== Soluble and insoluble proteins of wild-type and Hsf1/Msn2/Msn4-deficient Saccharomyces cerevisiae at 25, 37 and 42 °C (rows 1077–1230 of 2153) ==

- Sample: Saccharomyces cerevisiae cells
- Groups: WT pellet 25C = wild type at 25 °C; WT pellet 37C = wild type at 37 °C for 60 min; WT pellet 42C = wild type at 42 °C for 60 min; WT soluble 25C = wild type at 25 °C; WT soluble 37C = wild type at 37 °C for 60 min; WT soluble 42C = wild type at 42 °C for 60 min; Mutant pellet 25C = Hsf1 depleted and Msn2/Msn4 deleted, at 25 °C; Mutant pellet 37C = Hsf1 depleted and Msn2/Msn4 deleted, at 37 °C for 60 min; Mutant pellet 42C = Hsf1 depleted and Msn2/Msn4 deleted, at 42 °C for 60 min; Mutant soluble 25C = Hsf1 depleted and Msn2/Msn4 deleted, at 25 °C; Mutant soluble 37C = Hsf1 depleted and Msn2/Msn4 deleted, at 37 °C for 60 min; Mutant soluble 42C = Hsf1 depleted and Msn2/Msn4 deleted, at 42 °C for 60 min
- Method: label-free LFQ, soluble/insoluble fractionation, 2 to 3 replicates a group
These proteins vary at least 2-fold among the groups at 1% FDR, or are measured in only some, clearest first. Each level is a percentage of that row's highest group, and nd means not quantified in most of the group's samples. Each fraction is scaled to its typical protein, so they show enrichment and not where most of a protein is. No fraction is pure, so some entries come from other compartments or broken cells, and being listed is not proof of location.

gene	protein	WT pellet 25C	WT pellet 37C	WT pellet 42C	WT soluble 25C	WT soluble 37C	WT soluble 42C	Mutant pellet 25C	Mutant pellet 37C	Mutant pellet 42C	Mutant soluble 25C	Mutant soluble 37C	Mutant soluble 42C
FOL3	Dihydrofolate synthetase	17	nd	23	100	68	86	28	34	25	77	82	84
TPO4	Polyamine transporter 4	30	34	100	nd	nd	nd	13	nd	7	nd	nd	nd
PYP1	Polyol phosphate phosphatase PYP1	34	20	34	69	89	81	30	60	66	69	100	68
STB3	Protein STB3	11	nd	nd	41	43	37	36	27	nd	41	100	50
HEM15	Ferrochelatase, mitochondrial	75	87	100	18	44	21	58	72	68	13	11	12
ERB1	Ribosome biogenesis protein ERB1	94	75	52	50	37	44	100	50	57	43	36	26
BAP2	Leu/Val/Ile amino-acid permease	100	41	22	18	29	nd	98	30	50	21	20	nd
BBC1	Myosin tail region-interacting protein MTI1	20	12	22	53	79	59	9	84	32	89	100	100
XPT1	Xanthine phosphoribosyltransferase 1	14	nd	31	70	100	56	22	38	49	80	66	15
AHA1	Hsp90 co-chaperone AHA1	35	39	59	39	100	50	35	19	34	42	40	34
OSH3	Oxysterol-binding protein homolog 3	69	73	84	17	52	nd	76	100	74	14	nd	68
LTV1	Protein LTV1	24	12	19	88	94	100	19	38	39	92	72	97
TYW3	tRNA wybutosine-synthesizing protein 3	26	16	36	86	100	93	18	53	58	86	97	89
NHP10	Non-histone protein 10	23	21	39	64	98	80	34	46	50	100	85	100
MRPL51	Large ribosomal subunit protein mL43	78	100	59	29	15	22	81	56	35	22	nd	7
RPL14B/RPL14A	Large ribosomal subunit protein eL14B	80	98	46	36	24	50	100	66	36	34	40	45
BRO1	Vacuolar-sorting protein BRO1	32	16	75	89	69	59	18	67	100	66	50	nd
NBP2	NAP1-binding protein 2	nd	nd	15	59	62	45	nd	37	31	66	100	65
YJR142W	Uncharacterized protein YJR142W	nd	nd	15	52	76	54	nd	69	23	86	70	100
PAM16	Mitochondrial import inner membrane translocase subunit TIM16	100	53	47	13	25	nd	86	57	45	nd	19	nd
YCK3	Casein kinase I homolog 3	100	52	51	17	14	nd	75	45	48	19	nd	nd
POM34	Nucleoporin POM34	100	78	71	nd	10	nd	83	57	22	nd	nd	nd
SNC2	Synaptobrevin homolog 2	86	77	63	nd	17	nd	100	45	67	nd	nd	nd
RRT2	Diphthine methyltransferase	23	13	61	91	58	59	nd	53	47	100	80	44
IES4	Ino eighty subunit 4	19	nd	nd	43	30	69	13	62	58	48	100	59
CEX1	Cytoplasmic export protein 1	100	70	72	27	27	18	67	86	70	33	30	28
RPP1B	Large ribosomal subunit protein P1B	38	51	19	92	48	42	36	31	16	65	50	100
GSH1	Glutamate--cysteine ligase	15	nd	33	76	78	64	nd	21	40	100	81	42
HHT1	Histone H3	100	51	72	30	12	37	72	62	59	34	35	27
SKI3	Superkiller protein 3	76	52	45	30	30	17	41	100	72	34	24	21
BOL2	BolA-like protein 2	19	nd	nd	73	60	77	nd	16	38	83	100	85
RPP0	Large ribosomal subunit protein uL10	69	98	69	33	28	29	100	68	62	37	30	34
TIM9	Mitochondrial import inner membrane translocase subunit TIM9	69	42	32	97	42	100	70	31	17	77	95	78
GCV1	Aminomethyltransferase, mitochondrial	24	33	21	61	100	96	16	82	55	52	88	67
SPC19	DASH complex subunit SPC19	nd	nd	10	40	56	26	nd	18	nd	42	100	67
UBP14	Ubiquitin carboxyl-terminal hydrolase 14	43	10	51	97	74	86	36	100	51	75	84	79
SNU114	Pre-mRNA-splicing factor SNU114	100	75	71	26	34	20	97	89	54	31	22	15
PUT2	Delta-1-pyrroline-5-carboxylate dehydrogenase, mitochondrial	33	30	32	77	72	89	38	42	43	88	77	100
BCY1	cAMP-dependent protein kinase regulatory subunit	31	34	30	60	87	79	30	32	35	52	100	52
HMLALPHA2/MATALPHA2/HMRA2	Silenced mating-type protein ALPHA2	nd	nd	42	nd	nd	nd	nd	100	32	nd	6	12
RPE1	Ribulose-phosphate 3-epimerase	33	8	20	48	100	89	25	17	28	54	81	91
LSM1	LSM1-LSM7 complex subunit LSM1	10	16	10	81	98	100	21	22	22	75	63	86
HMT1	Protein arginine N-methyltransferase 1	44	28	65	92	96	82	43	32	82	100	74	67
UTH1	Probable secreted beta-glucosidase UTH1	30	83	100	26	44	42	31	74	81	39	23	19
GLE2	mRNA export factor GLE2	100	90	62	34	34	35	85	86	62	29	24	44
PIL1	Sphingolipid long chain base-responsive protein PIL1	59	76	100	47	48	42	53	60	75	44	41	28
RPA14	DNA-directed RNA polymerase I subunit RPA14	17	19	nd	61	78	98	18	nd	nd	88	100	100
FSH2	Family of serine hydrolases 2	15	23	29	67	33	49	16	18	43	53	100	43
TRM44	tRNA (uracil-O(2)-)-methyltransferase	25	nd	14	100	45	80	16	20	42	87	59	77
UBP6	Ubiquitin carboxyl-terminal hydrolase 6	24	30	28	84	85	83	34	29	30	73	100	71
TEF4	Elongation factor 1-gamma 2	71	42	76	57	54	62	58	44	100	58	58	28
MSH2	DNA mismatch repair protein MSH2	86	69	94	67	24	nd	65	100	87	70	44	12
QNS1	Glutamine-dependent NAD(+) synthetase	51	15	30	70	73	89	38	56	52	87	97	100
SEC27	Coatomer subunit beta'	84	58	80	44	46	42	69	100	92	50	41	34
NIP1	Eukaryotic translation initiation factor 3 subunit C	100	82	100	46	44	39	81	64	90	48	33	34
ANP1	Mannan polymerase II complex ANP1 subunit	100	60	40	nd	nd	nd	87	43	30	nd	nd	nd
DEF1	RNA polymerase II degradation factor 1	63	100	44	10	21	23	77	46	22	11	19	20
RPL18B/RPL18A	Large ribosomal subunit protein eL18B	70	100	34	34	21	43	89	52	29	34	31	39
HSC82	ATP-dependent molecular chaperone HSC82	44	49	100	48	96	98	47	28	51	51	49	59
SDT1	Suppressor of disruption of TFIIS	nd	nd	nd	89	81	27	nd	nd	14	100	41	nd
YPL225W	Protein PBDC1 homolog	38	45	40	81	100	96	28	36	25	59	71	91
PHA2	Probable prephenate dehydratase	nd	nd	nd	65	65	70	9	22	7	78	81	100
DUS1	tRNA-dihydrouridine(16/17) synthase [NAD(P)(+)]	21	nd	21	100	67	57	8	13	23	90	74	46
GPX2	Glutathione peroxidase-like peroxiredoxin 2	nd	nd	nd	91	65	49	13	nd	nd	100	91	60
TRM9	tRNA (carboxymethyluridine(34)-5-O)-methyltransferase	14	nd	39	87	70	56	35	28	nd	100	71	78
RPS21A	Small ribosomal subunit protein eS21A	31	70	25	80	65	87	31	34	19	63	71	100
RPL4A	Large ribosomal subunit protein uL4A	72	100	35	28	24	28	91	48	30	25	25	29
RSC2	Chromatin structure-remodeling complex subunit RSC2	90	60	39	37	29	58	100	54	55	28	29	17
TRX3	Thioredoxin-3, mitochondrial	31	12	nd	72	57	100	nd	15	nd	61	80	72
BUD21	U3 small nucleolar RNA-associated protein 16	66	71	39	47	32	75	100	40	17	74	42	93
ROD1	Protein ROD1	40	68	50	24	23	nd	35	100	76	18	9	nd
ATP16	ATP synthase subunit delta, mitochondrial	30	21	20	51	69	79	27	21	18	65	75	100
ADE13	Adenylosuccinate lyase	36	28	32	83	65	78	34	43	47	83	83	100
RPS16B/RPS16A	Small ribosomal subunit protein uS9B	69	100	45	33	22	43	64	53	38	30	26	35
SIT4	Serine/threonine-protein phosphatase PP1-1	24	21	24	87	79	82	22	32	17	100	88	91
PFD1	Prefoldin subunit 1	nd	nd	nd	54	34	60	nd	9	nd	85	100	77
CPA2	Carbamoyl phosphate synthase arginine-specific large chain	41	18	40	81	80	91	30	61	58	78	78	100
SRB6	Mediator of RNA polymerase II transcription subunit 22	16	nd	nd	100	42	39	nd	23	14	66	85	92
DOP1	Protein DOP1	54	53	34	9	29	13	42	100	54	14	8	16
GLC3	1,4-alpha-glucan-branching enzyme	11	100	49	26	72	27	nd	nd	nd	nd	nd	nd
PRE8	Proteasome subunit alpha type-2	39	32	76	85	97	79	31	79	76	100	81	87
TIF4631	Eukaryotic initiation factor 4F subunit p150	84	100	81	38	29	43	85	52	59	38	43	34
RPS20	Small ribosomal subunit protein uS10	59	100	49	28	22	39	63	50	36	29	32	34
SEC65	Signal recognition particle subunit SEC65	31	27	27	100	81	74	41	33	31	76	85	100
TRM112	Multifunctional methyltransferase subunit TRM112	22	19	22	85	74	57	25	18	37	70	100	59
SYP1	Suppressor of yeast profilin deletion	77	100	72	40	41	39	61	64	56	28	33	31
AST2	Protein AST2	36	72	34	13	31	22	100	22	nd	12	15	nd
TMA7	Translation machinery-associated protein 7	78	71	28	77	50	58	100	34	18	71	60	79
ABP140	tRNA(Thr) (cytosine(32)-N(3))-methyltransferase	24	12	21	74	70	72	30	38	55	70	100	91
SRP21	Signal recognition particle subunit SRP21	16	23	25	71	85	82	30	19	27	78	86	100
RPA43	DNA-directed RNA polymerase I subunit RPA43	64	45	46	100	77	86	61	32	39	94	85	76
CDC34	Ubiquitin-conjugating enzyme E2-34 kDa	9	nd	57	100	100	14	24	17	47	98	27	14
HOM6	Homoserine dehydrogenase	53	31	48	92	97	100	50	55	68	89	98	97
GPD2	Glycerol-3-phosphate dehydrogenase [NAD(+)] 2, mitochondrial	33	27	42	85	100	84	26	33	51	65	76	63
GCS1	ADP-ribosylation factor GTPase-activating protein GCS1	93	45	93	36	31	31	100	68	75	30	33	36
EAP1	Protein EAP1	46	66	26	56	65	74	60	43	28	71	100	95
FAP7	Adenylate kinase isoenzyme 6 homolog FAP7	14	nd	66	84	47	12	nd	43	26	100	25	nd
PTC1	Protein phosphatase 2C homolog 1	19	nd	53	90	90	38	18	100	84	100	61	nd
GUA1	GMP synthase [glutamine-hydrolyzing]	58	29	65	91	76	94	57	45	56	82	80	100
PRE2	Proteasome subunit beta type-5	67	63	94	40	39	50	59	100	97	34	32	35
RSA3	Ribosome assembly protein 3	53	34	24	79	40	92	46	22	24	70	84	100
APS3	AP-3 complex subunit sigma	19	21	38	59	100	48	18	38	43	97	70	80
RPS1B	Small ribosomal subunit protein eS1B	75	100	45	41	23	50	80	52	48	37	33	39
CDC60	Leucine--tRNA ligase, cytoplasmic	59	35	60	95	89	92	59	48	59	91	91	100
MZM1	Mitochondrial zinc maintenance protein 1, mitochondrial	nd	nd	nd	100	72	68	nd	12	nd	79	67	57
PUS4	tRNA pseudouridine synthase 4	23	20	50	74	66	67	35	42	100	93	96	38
LEU9	2-isopropylmalate synthase 2, mitochondrial	31	25	42	100	80	96	32	38	47	87	85	87
MCM6	DNA replication licensing factor MCM6	70	72	100	54	54	33	53	92	89	56	28	19
NOP16	Nucleolar protein 16	84	61	29	49	22	24	100	37	18	35	30	29
GRX8	Glutaredoxin-8	nd	nd	nd	nd	35	12	nd	nd	nd	28	100	90
TPO1	Polyamine transporter 1	68	69	64	nd	nd	nd	100	42	31	nd	nd	nd
MSS116	ATP-dependent RNA helicase MSS116, mitochondrial	93	91	77	45	31	41	100	64	64	41	32	37
CBC2	Nuclear cap-binding protein subunit 2	39	30	28	93	87	69	19	36	20	100	83	89
MYO4	Myosin-4	72	100	83	21	13	nd	66	76	92	27	24	nd
CUE5	Ubiquitin-binding protein CUE5	31	35	21	59	53	82	35	37	33	61	100	65
PAM18	Mitochondrial import inner membrane translocase subunit TIM14	73	89	69	nd	13	nd	100	67	73	nd	nd	nd
IMG1	Large ribosomal subunit protein bL19m	100	75	68	54	13	37	93	75	46	38	21	32
PUF6	Pumilio homology domain family member 6	100	82	84	40	29	39	95	52	45	38	29	35
ECM1	Shuttling pre-60S factor ECM1	54	78	52	26	17	23	100	70	32	24	19	33
NSA1	Ribosome biogenesis protein NSA1	91	64	33	69	78	98	100	36	21	70	91	83
SED1	Cell wall protein SED1	nd	nd	33	12	12	20	nd	100	66	18	27	18
ASP1	L-asparaginase 1	42	27	50	100	70	97	41	42	67	84	87	85
MGM1	Dynamin-like GTPase MGM1, mitochondrial	91	100	91	nd	58	33	74	76	67	17	nd	nd
RPA190	DNA-directed RNA polymerase I subunit RPA190	100	73	73	46	37	47	97	50	62	44	39	39
PUF3	mRNA-binding protein PUF3	60	59	75	27	20	17	70	95	100	41	28	21
RML2	Large ribosomal subunit protein uL2m	62	100	nd	31	12	33	93	59	47	26	nd	32
AAT1	Aspartate aminotransferase, mitochondrial	50	55	76	29	9	53	48	74	100	12	12	52
TYS1	Tyrosine--tRNA ligase, cytoplasmic	59	33	55	69	95	95	52	51	71	85	81	100
YDR341C	Arginine--tRNA ligase, cytoplasmic	65	32	61	96	88	100	48	52	61	93	89	97
GVP36	Protein GVP36	90	81	91	42	36	45	100	96	93	50	60	48
SOL4	6-phosphogluconolactonase 4	24	9	35	4	100	87	24	18	nd	nd	nd	nd
RAI1	Decapping nuclease RAI1	46	39	37	100	88	86	47	39	24	89	73	99
NET1	Nucleolar protein NET1	71	100	33	24	15	22	63	49	22	27	27	32
CIN5	AP-1-like transcription factor YAP4	nd	nd	100	nd	9	50	nd	6	nd	nd	nd	nd
EGD1	Nascent polypeptide-associated complex subunit beta-1	33	76	17	31	46	49	50	36	17	42	44	100
SIS2	Phosphopantothenoylcysteine decarboxylase subunit SIS2	19	11	nd	88	100	63	nd	nd	nd	91	84	58
YCL012C	UPF0357 protein YCL012C	76	100	67	36	10	8	87	57	58	29	28	21
TAF5	SAGA complex/transcription factor TFIID complex subunit TAF5	100	74	76	38	31	23	98	92	69	33	34	23
SRP102	Signal recognition particle receptor subunit beta	90	99	94	nd	10	nd	100	78	73	31	38	60
MET14	Adenylyl-sulfate kinase	nd	nd	nd	31	23	29	nd	14	100	28	33	57
YGR210C	Uncharacterized GTP-binding protein YGR210C	37	34	43	100	97	91	38	30	34	90	74	90
RSC6	Chromatin structure-remodeling complex protein RSC6	54	57	54	42	37	33	94	68	100	43	33	21
YGR283C	Putative methyltransferase YGR283C	100	69	44	47	17	28	92	38	31	33	23	17
RSM23	Small ribosomal subunit protein mS29	95	78	75	35	25	30	100	86	66	37	29	24
MRPL25	Large ribosomal subunit protein mL59	88	91	42	29	18	14	100	55	45	30	18	26
CDC39	General negative regulator of transcription subunit 1	86	100	92	28	37	28	86	93	90	34	28	34
RPA135	DNA-directed RNA polymerase I subunit RPA135	100	74	74	49	38	42	81	53	51	40	33	44
LEA1	U2 small nuclear ribonucleoprotein A'	27	16	16	86	60	49	25	27	27	70	100	89
TY2B-DR2	Transposon Ty2-DR2 Gag-Pol polyprotein	nd	12	nd	nd	8	nd	nd	100	24	nd	9	nd
SEC10	Exocyst complex component SEC10	51	52	94	16	26	26	58	79	100	22	18	nd
TRA1	SAGA complex/NuA4 acetyltransferase complex subunit TRA1	72	44	42	10	9	11	100	42	63	12	9	23
TSR2	Pre-rRNA-processing protein TSR2	61	38	79	91	79	66	45	45	100	85	69	19
LHP1	La protein homolog	39	23	52	99	69	97	35	37	63	77	99	100
GLN1	Glutamine synthetase	44	41	37	75	82	85	42	78	72	97	88	100